## Protein levels in heart, liver and spleen of wild-type and mtDNA mutator mice (Mus musculus) (1 to 312 of 5939)

Whole heart, liver and spleen were taken from 9-month-old mice carrying an inducible, proofreading-deficient mitochondrial DNA polymerase (POLG D257A), alongside wild-type controls. Without its proofreading activity the polymerase makes errors, so point mutations build up in mitochondrial DNA and gradually impair the respiratory chain. In the whole-body mutator the mutant polymerase is active in every tissue. In the heart-specific mutator it is switched on by Ckmm-cre, which acts in cardiomyocytes and skeletal muscle, so the rest of the body is spared.

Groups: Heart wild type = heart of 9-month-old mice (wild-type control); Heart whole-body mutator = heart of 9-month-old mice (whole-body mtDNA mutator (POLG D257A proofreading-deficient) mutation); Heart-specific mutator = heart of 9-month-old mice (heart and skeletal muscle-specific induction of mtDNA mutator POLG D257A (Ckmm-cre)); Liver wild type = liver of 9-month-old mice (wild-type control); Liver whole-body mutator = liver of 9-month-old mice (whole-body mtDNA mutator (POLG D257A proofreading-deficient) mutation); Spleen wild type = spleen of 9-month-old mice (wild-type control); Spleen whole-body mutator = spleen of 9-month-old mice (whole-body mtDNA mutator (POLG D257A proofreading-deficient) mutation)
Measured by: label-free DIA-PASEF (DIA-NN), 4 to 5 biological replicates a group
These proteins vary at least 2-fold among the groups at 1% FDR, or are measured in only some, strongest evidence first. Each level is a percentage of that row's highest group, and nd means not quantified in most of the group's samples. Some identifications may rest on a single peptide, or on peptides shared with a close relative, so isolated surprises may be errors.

Gene	Protein name	Heart wild type	Heart whole-body mutator	Heart-specific mutator	Liver wild type	Liver whole-body mutator	Spleen wild type	Spleen whole-body mutator
Cox7a1	Cytochrome c oxidase subunit 7A1, mitochondrial	100	67	87	<1	<1	<1	<1
Ckmt2	Creatine kinase S-type, mitochondrial	96	100	96	2	<1	<1	<1
Myh6	Myosin-6	88	91	100	1	<1	<1	<1
Ckm	Creatine kinase M-type	98	100	92	2	<1	<1	<1
Ndufa3	NADH dehydrogenase [ubiquinone] 1 alpha subcomplex subunit 3	100	68	67	18	13	3	<1
Actn2	Alpha-actinin-2	100	89	95	2	1	<1	<1
Fabp3	Fatty acid-binding protein, heart	100	100	90	1	<1	<1	<1
Coq10a	Coenzyme Q-binding protein COQ10 homolog B, mitochondrial	88	62	100	3	3	<1	<1
Myl3	Myosin light chain 3	100	97	91	2	<1	<1	<1
Ldb3	LIM domain-binding protein 3	100	90	89	1	<1	<1	<1
Casq2	Calsequestrin-2	100	83	99	3	3	<1	<1
Mb	Myoglobin	87	84	100	6	2	<1	<1
Myl2	Myosin regulatory light chain 2, ventricular/cardiac muscle isoform	98	100	90	2	<1	<1	<1
Ldhb	L-lactate dehydrogenase B chain	96	92	100	1	<1	1	<1
Eno3	Beta-enolase	100	85	90	2	<1	<1	<1
Acss1	Acetyl-coenzyme A synthetase 2-like, mitochondrial	97	95	100	1	<1	5	10
Atp2a2	Sarcoplasmic/endoplasmic reticulum calcium ATPase 2	100	77	94	3	3	1	2
Crat	Carnitine O-acetyltransferase	100	93	94	6	8	1	2
Ndufb8	NADH dehydrogenase [ubiquinone] 1 beta subcomplex subunit 8, mitochondrial	100	77	93	20	13	3	<1
Ndufa13	NADH dehydrogenase [ubiquinone] 1 alpha subcomplex subunit 13	100	67	71	16	10	2	1
Pc	Pyruvate carboxylase, mitochondrial	9	5	10	85	100	1	2
Pgam2	Phosphoglycerate mutase 2	100	86	92	<1	<1	<1	<1
Ndufa2	NADH dehydrogenase [ubiquinone] 1 alpha subcomplex subunit 2	100	75	84	16	12	3	2
Gpt	Alanine aminotransferase 1	18	12	20	100	88	1	1
Atp1b1	Sodium/potassium-transporting ATPase subunit beta-1	100	83	84	20	22	2	1
Etfdh	Electron transfer flavoprotein-ubiquinone oxidoreductase, mitochondrial	89	100	87	24	33	2	3
Ndufb3	NADH dehydrogenase [ubiquinone] 1 beta subcomplex subunit 3	100	68	76	14	9	2	1
Ndufb6	NADH dehydrogenase [ubiquinone] 1 beta subcomplex subunit 6	100	70	73	17	11	2	1
Pdk2	[Pyruvate dehydrogenase (acetyl-transferring)] kinase isozyme 2, mitochondrial	100	77	89	10	9	2	1
Ndufv2	NADH dehydrogenase [ubiquinone] flavoprotein 2, mitochondrial	100	75	91	15	9	2	2
Ndufb4	NADH dehydrogenase [ubiquinone] 1 beta subcomplex subunit 4	100	63	56	15	11	2	<1
Ndrg2	Protein NDRG2	100	82	97	72	56	1	1
Slc25a13	Electrogenic aspartate/glutamate antiporter SLC25A13, mitochondrial	66	69	76	78	100	2	2
Cox6b1	Cytochrome c oxidase subunit 6B1	100	63	77	26	14	4	1
Ndufa12	NADH dehydrogenase [ubiquinone] 1 alpha subcomplex subunit 12	100	80	73	16	12	2	<1
Acadm	Medium-chain specific acyl-CoA dehydrogenase, mitochondrial	94	96	100	20	24	2	3
Myom2	Myomesin 2	99	100	93	3	2	1	<1
Acsl1	Long-chain-fatty-acid--CoA ligase 1	100	93	91	62	55	2	3
Ndufa10	NADH dehydrogenase [ubiquinone] 1 alpha subcomplex subunit 10, mitochondrial	100	74	71	19	13	3	1
Acadvl	Very long-chain specific acyl-CoA dehydrogenase, mitochondrial	100	95	88	20	24	2	4
Ndufb1	NADH dehydrogenase [ubiquinone] 1 beta subcomplex subunit 1	100	68	80	17	15	2	1
Coq8a	Atypical kinase COQ8A, mitochondrial	100	77	93	39	34	2	2
Ak4	Adenylate kinase 4, mitochondrial	95	79	100	59	76	<1	3
Ndufs1	NADH-ubiquinone oxidoreductase 75 kDa subunit, mitochondrial	100	68	69	15	11	2	2
Pxmp2	Peroxisomal membrane protein 2	34	31	33	83	100	<1	<1
Mtco2	Cytochrome c oxidase subunit 2	100	56	80	19	10	2	1
mt-Nd3	NADH-ubiquinone oxidoreductase chain 3	100	72	72	19	13	2	<1
Ndufa9	NADH dehydrogenase [ubiquinone] 1 alpha subcomplex subunit 9, mitochondrial	100	68	69	18	12	2	1
Ndufs2	NADH dehydrogenase [ubiquinone] iron-sulfur protein 2, mitochondrial	100	64	64	15	12	3	2
Ndufb9	NADH dehydrogenase [ubiquinone] 1 beta subcomplex subunit 9	100	76	74	20	14	2	1
Ndufs3	NADH dehydrogenase [ubiquinone] iron-sulfur protein 3, mitochondrial	100	73	76	18	13	3	2
Nipsnap2	Protein NipSnap homolog 2	97	97	100	2	3	2	3
Gstz1	Maleylacetoacetate isomerase	9	9	11	100	83	2	2
Cryab	Alpha-crystallin B chain	97	88	100	3	nd	<1	<1
Echdc2	Enoyl-CoA hydratase domain-containing protein 2, mitochondrial	25	19	23	55	100	2	1
Nnt	NAD(P) transhydrogenase, mitochondrial	95	100	97	11	15	2	2
Bdh1	D-beta-hydroxybutyrate dehydrogenase, mitochondrial	100	75	98	62	92	1	2
Idh2	Isocitrate dehydrogenase [NADP], mitochondrial	87	92	100	5	10	2	3
Slc25a31	ADP/ATP translocase 4	100	58	85	nd	nd	<1	<1
Acad11	Acyl-CoA dehydrogenase family member 11	22	20	22	93	100	2	2
Hspb6	Heat shock protein beta-6	100	73	90	<1	<1	<1	<1
Ndufv1	NADH dehydrogenase [ubiquinone] flavoprotein 1, mitochondrial	100	65	73	16	12	3	2
Pfkm	ATP-dependent 6-phosphofructokinase, muscle type	100	75	94	6	4	2	4
Ephx2	Bifunctional epoxide hydrolase 2	37	40	35	100	89	2	3
Cyp2d26	Cytochrome P450 2D26	2	2	2	88	100	<1	<1
Tmem143	Transmembrane protein 143	100	89	92	4	4	2	3
Adipoq	Adiponectin	96	100	95	5	4	3	2
Acaa2	3-ketoacyl-CoA thiolase, mitochondrial	100	95	92	57	70	3	4
Inmt	Indolethylamine N-methyltransferase	3	3	4	100	58	1	<1
Ndufs4	NADH dehydrogenase [ubiquinone] iron-sulfur protein 4, mitochondrial	100	79	86	16	11	3	1
Ndufb5	NADH dehydrogenase [ubiquinone] 1 beta subcomplex subunit 5, mitochondrial	100	69	74	18	12	3	2
Cyc1	Cytochrome c1, heme protein, mitochondrial	100	80	94	17	18	3	4
Ndufs5	NADH dehydrogenase [ubiquinone] iron-sulfur protein 5	100	66	83	19	14	4	2
Ndufa6	NADH dehydrogenase [ubiquinone] 1 alpha subcomplex subunit 6	100	68	65	18	12	2	2
Ndufa5	NADH dehydrogenase [ubiquinone] 1 alpha subcomplex subunit 5	100	68	73	17	12	4	2
Ndufs7	NADH dehydrogenase [ubiquinone] iron-sulfur protein 7, mitochondrial	100	85	77	18	13	3	2
Coq9	Ubiquinone biosynthesis protein COQ9, mitochondrial	97	85	100	17	16	2	3
Myoz2	Myozenin-2	100	95	96	2	1	nd	nd
Hadhb	Trifunctional enzyme subunit beta, mitochondrial	92	100	98	17	24	3	4
Ndufa7	NADH dehydrogenase [ubiquinone] 1 alpha subcomplex subunit 7	100	73	93	15	10	3	1
Cox5b	Cytochrome c oxidase subunit 5B, mitochondrial	100	58	78	16	9	4	2
Aldh1l1	Cytosolic 10-formyltetrahydrofolate dehydrogenase	<1	<1	1	100	76	1	2
Ndufa8	NADH dehydrogenase [ubiquinone] 1 alpha subcomplex subunit 8	100	65	71	18	15	3	1
Sucla2	Succinate--CoA ligase [ADP-forming] subunit beta, mitochondrial	100	98	98	17	21	3	3
Tst	Thiosulfate sulfurtransferase	9	10	11	80	100	2	7
Hadha	Trifunctional enzyme subunit alpha, mitochondrial	87	100	90	18	28	3	4
Aco2	Aconitate hydratase, mitochondrial	87	100	94	8	10	3	4
Ndufa11	NADH dehydrogenase [ubiquinone] 1 alpha subcomplex subunit 11	100	65	71	23	17	3	1
Agl	Glycogen debranching enzyme	51	42	51	79	100	3	3
Des	Desmin	89	89	100	3	2	11	11
Mtfp1	Mitochondrial fission process protein 1	98	85	100	10	12	1	1
Apoo	MICOS complex subunit Mic26	100	94	99	13	14	3	4
Slc25a15	Mitochondrial ornithine transporter 1	5	4	5	72	100	2	2
Tnnt2	Troponin T, cardiac muscle	94	100	88	1	3	<1	<1
Myom1	Myomesin-1	88	82	100	4	3	1	<1
Bcat2	Branched-chain-amino-acid aminotransferase, mitochondrial	87	66	100	1	3	10	18
Tnnc1	Troponin C, slow skeletal and cardiac muscles	87	100	83	1	2	<1	<1
Pdha1	Pyruvate dehydrogenase E1 component subunit alpha, somatic form, mitochondrial	93	98	100	11	15	3	4
Csrp3	Cysteine and glycine-rich protein 3	100	92	90	2	2	2	<1
Amacr	Alpha-methylacyl-CoA racemase	24	30	27	69	100	3	4
Maob	Amine oxidase [flavin-containing] B	50	44	43	90	100	3	2
Coq7	NADPH-dependent 3-demethoxyubiquinone 3-hydroxylase, mitochondrial	92	82	100	21	21	3	6
Pdhx	Pyruvate dehydrogenase protein X component, mitochondrial	93	100	86	12	14	3	4
Acadl	Long-chain specific acyl-CoA dehydrogenase, mitochondrial	85	100	83	13	20	3	4
Etfb	Electron transfer flavoprotein subunit beta	98	100	99	32	41	3	6
Ak1	Adenylate kinase isoenzyme 1	100	82	90	2	<1	2	2
Uqcrc2	Cytochrome b-c1 complex subunit 2, mitochondrial	100	81	95	19	19	3	3
Uqcrq	Cytochrome b-c1 complex subunit 8	100	81	85	21	21	4	3
Sult1a1	Sulfotransferase 1A1	2	2	2	82	100	1	2
Ass1	Argininosuccinate synthase	<1	<1	1	100	96	2	3
Uqcrc1	Cytochrome b-c1 complex subunit 1, mitochondrial	100	84	86	19	17	4	3
Dlat	Dihydrolipoyllysine-residue acetyltransferase component of pyruvate dehydrogenase complex, mitochondrial	85	100	99	12	14	3	4
Pdhb	Pyruvate dehydrogenase E1 component subunit beta, mitochondrial	93	100	97	13	17	3	5
Decr1	2,4-dienoyl-CoA reductase [(3E)-enoyl-CoA-producing], mitochondrial	80	100	79	24	31	2	4
Sardh	Sarcosine dehydrogenase, mitochondrial	<1	1	2	89	100	2	2
Cpt2	Carnitine O-palmitoyltransferase 2, mitochondrial	97	100	94	37	50	3	5
S100a1	Protein S100-A1	72	100	68	13	8	2	1
Mtnd1	NADH-ubiquinone oxidoreductase chain 1	100	74	80	17	14	3	2
Cdh13	Cadherin-13	84	100	85	5	4	1	1
Ndufb7	NADH dehydrogenase [ubiquinone] 1 beta subcomplex subunit 7	100	81	85	23	16	3	1
Uox	Uricase	<1	<1	<1	80	100	<1	<1
Acox1	Peroxisomal acyl-coenzyme A oxidase 1	7	6	8	87	100	1	1
Ugt1a1	UDP-glucuronosyltransferase 1A1	<1	<1	<1	85	100	2	1
Pecr	Peroxisomal trans-2-enoyl-CoA reductase	6	6	7	88	100	2	4
Chil3	Chitinase-like protein 3	<1	<1	<1	2	2	100	35
Cdh2	Cadherin-2	100	97	99	34	27	3	1
Hadh	Hydroxyacyl-coenzyme A dehydrogenase, mitochondrial	93	100	90	29	36	3	3
Adh1	Alcohol dehydrogenase 1	2	2	2	100	96	<1	<1
Atp5po	ATP synthase peripheral stalk subunit OSCP, mitochondrial	85	83	100	17	20	3	4
Aldh5a1	Succinate-semialdehyde dehydrogenase, mitochondrial	88	100	87	79	92	3	5
Macrod1	ADP-ribose glycohydrolase MACROD1	100	83	94	17	17	3	3
Oxct1	Succinyl-CoA:3-ketoacid coenzyme A transferase 1, mitochondrial	98	99	100	3	4	6	12
Cox4i1	Cytochrome c oxidase subunit 4 isoform 1, mitochondrial	100	58	91	19	12	3	2
Pygb	Glycogen phosphorylase, brain form	91	87	100	3	3	9	6
Cisd3	CDGSH iron-sulfur domain-containing protein 3, mitochondrial	100	87	92	67	76	4	3
Atp5mg	ATP synthase F(0) complex subunit g, mitochondrial	93	94	100	19	23	3	5
Ehhadh	Peroxisomal bifunctional enzyme	3	3	3	87	100	2	2
Ogdhl	2-oxoglutarate dehydrogenase-like, mitochondrial	87	100	88	3	nd	<1	<1
Ech1	Delta(3,5)-Delta(2,4)-dienoyl-CoA isomerase, mitochondrial	100	87	86	15	24	3	5
Cyp27a1	Sterol 26-hydroxylase, mitochondrial	4	4	5	83	100	2	3
Atp5me	ATP synthase F(0) complex subunit e, mitochondrial	92	100	95	21	24	3	5
Mtatp8	ATP synthase F(0) complex subunit 8	92	95	100	19	22	3	5
Idh3a	Isocitrate dehydrogenase [NAD] subunit alpha, mitochondrial	95	100	91	5	7	4	6
Uqcrfs1	Cytochrome b-c1 complex subunit Rieske, mitochondrial	100	93	99	18	17	4	3
Pygl	Glycogen phosphorylase, liver form	<1	2	2	100	72	4	6
Fmo5	Flavin-containing monooxygenase 5	2	2	2	100	80	2	2
Aldh6a1	Methylmalonate-semialdehyde/malonate-semialdehyde dehydrogenase [acylating], mitochondrial	76	79	74	85	100	4	6
Asl	Argininosuccinate lyase	<1	1	1	91	100	3	2
Tmem205	Transmembrane protein 205	13	10	13	97	100	4	6
Ces1d	Carboxylesterase 1D	11	7	11	100	85	3	3
Ehd2	EH domain-containing protein 2	100	99	98	4	4	15	9
Phyh	Phytanoyl-CoA dioxygenase, peroxisomal	15	19	16	100	84	2	2
Cycs	Cytochrome c, somatic	89	100	92	15	20	3	7
Fmo1	Flavin-containing monooxygenase 1	11	13	12	88	100	4	3
Cpt1b	Carnitine O-palmitoyltransferase 1, muscle isoform	100	92	85	3	<1	nd	nd
Vwa8	von Willebrand factor A domain-containing protein 8	95	100	89	37	47	4	7
Coq6	Ubiquinone biosynthesis monooxygenase COQ6, mitochondrial	99	80	100	18	21	3	5
Mttp	Microsomal triglyceride transfer protein large subunit	2	3	2	100	91	3	2
Pygm	Glycogen phosphorylase, muscle form	100	75	96	7	4	4	4
Cisd1	CDGSH iron-sulfur domain-containing protein 1	100	84	98	45	51	4	6
Jup	Junction plakoglobin	100	91	100	20	23	5	3
mt-Nd2	NADH-ubiquinone oxidoreductase chain 2	100	80	80	22	15	4	2
Bckdhb	2-oxoisovalerate dehydrogenase subunit beta, mitochondrial	75	53	72	68	100	3	6
Sdhb	Succinate dehydrogenase [ubiquinone] iron-sulfur subunit, mitochondrial	93	90	100	23	28	4	6
Ces3a	Carboxylesterase 3A	<1	<1	1	100	46	<1	<1
Arg1	Arginase-1	<1	<1	1	100	91	1	<1
Eci1	Enoyl-CoA delta isomerase 1, mitochondrial	90	100	85	25	33	4	4
Cav1	Caveolin-1	100	100	96	4	2	11	6
Hpd	4-hydroxyphenylpyruvate dioxygenase	<1	<1	1	85	100	2	<1
Q8C6Y2	Amino acid permease/ SLC12A domain-containing protein	98	97	100	10	5	4	2
Nipsnap1	Protein NipSnap homolog 1	2	2	2	80	100	3	2
Me1	NADP-dependent malic enzyme	11	11	12	100	55	3	2
Ogdh	2-oxoglutarate dehydrogenase complex component E1	97	100	92	9	13	4	6
Tmem65	Transmembrane protein 65	96	90	100	3	6	10	22
Cox6c	Cytochrome c oxidase subunit 6C	100	65	92	18	10	4	2
Etfa	Electron transfer flavoprotein subunit alpha, mitochondrial	95	100	91	33	40	4	6
Atp5pb	ATP synthase peripheral stalk subunit b, mitochondrial	97	94	100	21	24	4	6
Fah	Fumarylacetoacetase	5	4	6	100	90	2	1
Hmgcs2	Hydroxymethylglutaryl-CoA synthase, mitochondrial	<1	1	<1	63	100	1	1
Hacl1	2-hydroxyacyl-CoA lyase 1	2	2	2	76	100	2	2
Abcd3	ATP-binding cassette sub-family D member 3	8	7	9	100	81	2	3
Pah	Phenylalanine-4-hydroxylase	nd	<1	1	83	100	2	<1
Acat1	Acetyl-CoA acetyltransferase, mitochondrial	98	84	100	46	52	5	6
Ndufa4	Cytochrome c oxidase subunit NDUFA4	100	68	78	26	15	6	3
Acot13	Acyl-coenzyme A thioesterase 13	84	81	100	14	20	3	3
Pbld2	Phenazine biosynthesis-like domain-containing protein 2	1	1	2	94	100	1	<1
Gbe1	1,4-alpha-glucan-branching enzyme	18	18	18	100	94	5	4
Cs	Citrate synthase, mitochondrial	98	100	97	10	11	5	6
Ndufv3	NADH dehydrogenase [ubiquinone] flavoprotein 3, mitochondrial	100	59	73	10	6	3	1
Snta1	Alpha-1-syntrophin	95	100	98	13	9	6	4
Idh3b	Isocitrate dehydrogenase [NAD] subunit, mitochondrial	100	97	96	6	9	4	7
Aldh1a7	Aldehyde dehydrogenase, cytosolic 1	1	1	2	100	76	3	2
Dpyd	Dihydropyrimidine dehydrogenase [NADP(+)]	3	4	4	81	100	5	2
Atp5f1a	ATP synthase F(1) complex subunit alpha, mitochondrial	88	84	100	24	26	5	7
Mgst1	Microsomal glutathione S-transferase 1	2	3	3	100	87	1	2
Mpc2	Mitochondrial pyruvate carrier 2	100	97	97	40	55	3	5
Khk	Ketohexokinase	3	2	3	100	70	1	2
Fxyd1	Phospholemman	100	87	88	29	25	3	2
Prodh	Proline dehydrogenase 1, mitochondrial	13	12	13	74	100	2	5
mt-Co3	Cytochrome c oxidase subunit 3	100	68	84	18	11	4	3
Echdc3	Enoyl-CoA hydratase domain-containing protein 3, mitochondrial	56	54	59	69	100	2	4
Hk2	Hexokinase-2	100	70	93	4	7	5	9
Slc25a11	Mitochondrial 2-oxoglutarate/malate carrier protein	95	90	100	12	14	4	6
Dlst	Dihydrolipoyllysine-residue succinyltransferase component of 2-oxoglutarate dehydrogenase complex, mitochondrial	91	100	94	19	25	4	7
Auh	Methylglutaconyl-CoA hydratase, mitochondrial	97	99	100	19	31	4	5
Ndufs8	NADH dehydrogenase [ubiquinone] iron-sulfur protein 8, mitochondrial	100	82	92	20	16	4	2
Cox20	Cytochrome c oxidase assembly protein COX20, mitochondrial	88	82	100	17	19	3	5
Gstk1	Glutathione S-transferase kappa 1	89	67	95	83	100	5	7
Pm20d1	N-fatty-acyl-amino acid synthase/hydrolase PM20D1	16	12	18	100	91	5	3
Got1	Aspartate aminotransferase, cytoplasmic	100	93	84	25	52	4	4
Tkfc	Triokinase/FMN cyclase	1	1	1	100	93	2	2
Cox7c	Cytochrome c oxidase subunit 7C, mitochondrial	100	62	72	22	12	5	2
Acads	Short-chain specific acyl-CoA dehydrogenase, mitochondrial	94	98	100	42	52	5	7
Uqcr10	Cytochrome b-c1 complex subunit 9	100	93	98	25	25	5	6
Atp5mf	ATP synthase F(0) complex subunit f, mitochondrial	76	88	100	17	26	3	4
Ces2e	Pyrethroid hydrolase Ces2e	2	2	2	100	56	2	2
Hgd	Homogentisate 1,2-dioxygenase	nd	<1	2	85	100	2	<1
Sirt5	NAD-dependent protein deacylase sirtuin-5, mitochondrial	96	100	100	24	27	5	6
Elovl5	Very long chain fatty acid elongase 5	2	1	2	65	100	3	3
Echs1	Enoyl-CoA hydratase, mitochondrial	93	89	100	45	60	4	10
Lamb1	Laminin subunit beta-1	100	83	85	4	4	4	3
Enah	Protein enabled homolog	100	99	91	3	3	40	45
Idh3g	Isocitrate dehydrogenase [NAD] subunit gamma 1, mitochondrial	100	99	95	8	9	4	6
Sod2	Superoxide dismutase [Mn], mitochondrial	91	100	91	21	22	4	7
Cps1	Carbamoyl-phosphate synthase [ammonia], mitochondrial	<1	<1	1	83	100	<1	1
Uqcr11	Cytochrome b-c1 complex subunit 10	92	78	100	16	13	2	3
Bckdha	2-oxoisovalerate dehydrogenase subunit alpha, mitochondrial	81	59	92	69	100	4	8
Hspb7	Heat shock protein beta-7	97	89	100	7	3	4	3
Glyctk	Glycerate kinase	4	2	4	100	94	4	2
Fh	Fumarate hydratase, mitochondrial	90	88	100	23	35	5	6
Atp4a	Potassium-transporting ATPase alpha chain 1	96	90	100	34	39	4	6
Chchd7	Coiled-coil-helix-coiled-coil-helix domain-containing protein 7	100	83	92	11	16	4	6
Itga7	Integrin alpha-7	96	100	95	9	4	5	5
Suclg1	Succinate--CoA ligase [ADP/GDP-forming] subunit alpha, mitochondrial	98	93	100	34	48	5	6
Hspb8	Heat shock protein beta-8	100	98	96	34	20	3	3
Hmox1	Heme oxygenase 1	2	3	2	9	25	100	95
Gcdh	Glutaryl-CoA dehydrogenase, mitochondrial	33	23	33	99	100	4	5
Slc25a20	Mitochondrial carnitine/acylcarnitine carrier protein	100	99	99	54	58	4	4
Cyp2d22	Cytochrome P450	5	8	6	81	100	3	4
Pklr	Pyruvate kinase PKLR	1	1	2	100	75	4	7
Atp5f1c	ATP synthase F(1) complex subunit gamma, mitochondrial	100	98	99	27	31	5	7
Mt-Cyb	Cytochrome b	97	91	100	22	16	4	4
Suox	Sulfite oxidase, mitochondrial	25	24	27	78	100	4	4
Mtnd5	NADH-ubiquinone oxidoreductase chain 5	100	83	95	22	16	5	1
Acad12	Acyl-Coenzyme A dehydrogenase family, member 12	85	100	85	8	9	4	3
Pdlim5	PDZ and LIM domain protein 5	100	89	91	7	6	7	6
V9GZG5	Glutamine synthetase	3	2	3	68	100	2	2
Gatd3	Glutamine amidotransferase-like class 1 domain-containing protein 3, mitochondrial	95	100	99	17	21	5	7
Ugdh	UDP-glucose 6-dehydrogenase	3	4	3	100	72	3	4
Ldhd	Probable D-lactate dehydrogenase, mitochondrial	13	15	14	62	100	4	3
Ndufs6	NADH dehydrogenase [ubiquinone] iron-sulfur protein 6, mitochondrial	100	79	78	12	10	5	2
Tuba8	Tubulin alpha-8 chain	98	62	100	2	7	9	23
Aldob	Fructose-bisphosphate aldolase B	1	1	2	100	89	<1	1
Mlycd	Malonyl-CoA decarboxylase, mitochondrial	87	100	88	49	65	6	7
Gamt	Guanidinoacetate N-methyltransferase	5	4	6	100	92	4	3
Otc	Ornithine transcarbamylase, mitochondrial	nd	<1	1	97	100	<1	<1
Ablim1	Actin-binding LIM protein 1	93	100	94	7	7	15	4
Ca3	Carbonic anhydrase 3	<1	1	2	100	43	3	2
Dld	Dihydrolipoyl dehydrogenase, mitochondrial	89	100	88	16	22	4	5
Ptpn6	Tyrosine-protein phosphatase non-receptor type 6	4	4	4	15	15	100	54
Fasn	Fatty acid synthase	1	2	2	100	58	4	4
Ndufb10	NADH dehydrogenase [ubiquinone] 1 beta subcomplex subunit 10	100	84	85	25	18	4	3
Hibadh	3-hydroxyisobutyrate dehydrogenase, mitochondrial	49	100	63	46	70	3	10
Mat1a	S-adenosylmethionine synthase isoform type-1	2	1	2	74	100	2	2
Haao	3-hydroxyanthranilate 3,4-dioxygenase	nd	1	2	100	68	3	1
Gpc1	Glypican-1	100	90	95	8	4	7	10
Slc25a3	Solute carrier family 25 member 3	100	90	95	16	19	5	7
Tpm1	Tropomyosin alpha-1 chain	88	100	84	4	2	7	5
Gstm7	Glutathione S-transferase Mu 7	66	49	65	100	77	4	4
Atp5f1b	ATP synthase F(1) complex catalytic subunit beta, mitochondrial	92	93	100	27	27	6	9
Coq3	Ubiquinone biosynthesis O-methyltransferase, mitochondrial	100	80	86	21	24	5	6
Msrb2	Methionine-R-sulfoxide reductase B2, mitochondrial	79	100	81	11	13	3	5
Adhfe1	Hydroxyacid-oxoacid transhydrogenase, mitochondrial	69	89	70	71	100	5	5
Actc1	Actin, alpha cardiac muscle 1	100	88	97	8	4	7	5
Sdha	Succinate dehydrogenase [ubiquinone] flavoprotein subunit, mitochondrial	100	98	96	28	35	5	8
Gpt2	Alanine aminotransferase 2	8	5	8	97	100	8	3
Cfl2	Cofilin-2	100	89	97	30	29	6	5
Gpd1	Glycerol-3-phosphate dehydrogenase [NAD(+)], cytoplasmic	15	17	16	100	85	5	6
Pdpr	Pyruvate dehydrogenase phosphatase regulatory subunit, mitochondrial	100	88	98	7	8	15	14
Oplah	5-oxoprolinase	40	33	39	92	100	7	6
Cavin1	Caveolae-associated protein 1	98	100	96	5	3	13	11
Slc25a22	Mitochondrial glutamate carrier 1	25	28	25	58	100	4	7
Rtn4ip1	NAD(P)H oxidoreductase RTN4IP1, mitochondrial	100	97	100	24	28	3	6
Aldh7a1	Alpha-aminoadipic semialdehyde dehydrogenase	8	7	8	95	100	4	5
Acaa1b	3-ketoacyl-CoA thiolase B, peroxisomal	nd	<1	1	100	56	<1	<1
Pck1	Phosphoenolpyruvate carboxykinase, cytosolic [GTP]	nd	<1	5	29	100	<1	<1
Pgm5	Phosphoglucomutase-like protein 5	100	94	96	6	5	16	10
Aldh8a1	2-aminomuconic semialdehyde dehydrogenase	nd	nd	2	100	81	1	<1
Hsdl2	Hydroxysteroid dehydrogenase-like protein 2	88	100	88	22	37	5	6
Lcp1	Plastin-2	4	6	6	16	19	100	59
Acly	ATP-citrate synthase	3	3	3	100	65	11	10
Entpd5	Ectonucleoside triphosphate diphosphohydrolase 5	8	7	9	100	89	7	4
Lama2	Laminin subunit alpha-2	100	74	80	3	5	1	<1
Slc2a2	Solute carrier family 2, facilitated glucose transporter member 2	nd	nd	nd	87	100	1	<1
Akr1c6	Estradiol 17 beta-dehydrogenase 5	<1	<1	1	100	92	2	1
Nudt7	Peroxisomal coenzyme A diphosphatase NUDT7	13	11	11	100	38	1	2
Aldh4a1	Delta-1-pyrroline-5-carboxylate dehydrogenase, mitochondrial	55	46	53	79	100	5	5
Cth	Cystathionine gamma-lyase	1	<1	1	72	100	2	5
Urah	5-hydroxyisourate hydrolase	nd	nd	1	100	91	<1	<1
Ndufc2	NADH dehydrogenase [ubiquinone] 1 subunit C2	100	81	77	22	16	3	2
Gcat	2-amino-3-ketobutyrate coenzyme A ligase, mitochondrial	24	12	26	90	100	4	4
Acsl5	Long-chain-fatty-acid--CoA ligase 5	3	3	3	100	84	5	7
Rac2	Ras-related C3 botulinum toxin substrate 2	2	2	2	5	8	100	57
Kyat3	Kynurenine--oxoglutarate transaminase 3	53	42	53	64	100	3	4
Slc25a10	Mitochondrial dicarboxylate carrier	6	6	6	83	100	4	6
Aldh3a2	Aldehyde dehydrogenase family 3 member A2	5	5	6	100	97	6	4
Rdh7	Retinol dehydrogenase 7	nd	<1	1	100	95	<1	<1
Q3U452	ATP synthase subunit alpha	100	90	90	16	21	2	3
Clybl	Citramalyl-CoA lyase, mitochondrial	74	100	81	33	44	5	9
Got2	Aspartate aminotransferase, mitochondrial	95	91	100	40	43	6	6
Sord	Sorbitol dehydrogenase	3	4	3	100	86	3	4
Acyp2	Acylphosphatase-2	100	89	79	6	3	8	5

Cardiac muscle proteins such as Myh6, Ckm, Myl2 and Actn2 are almost confined to the three heart groups. Liver enzymes such as pyruvate carboxylase and alanine aminotransferase peak in liver, while the mast-cell protease Prss34 and the B-cell transcription factor Pou2f2 peak in spleen. Several nuclear-encoded complex I subunits (Ndufa3, Ndufb4, Ndufa13) are lower in both mutant heart groups than in wild-type heart, in line with a respiratory chain defect.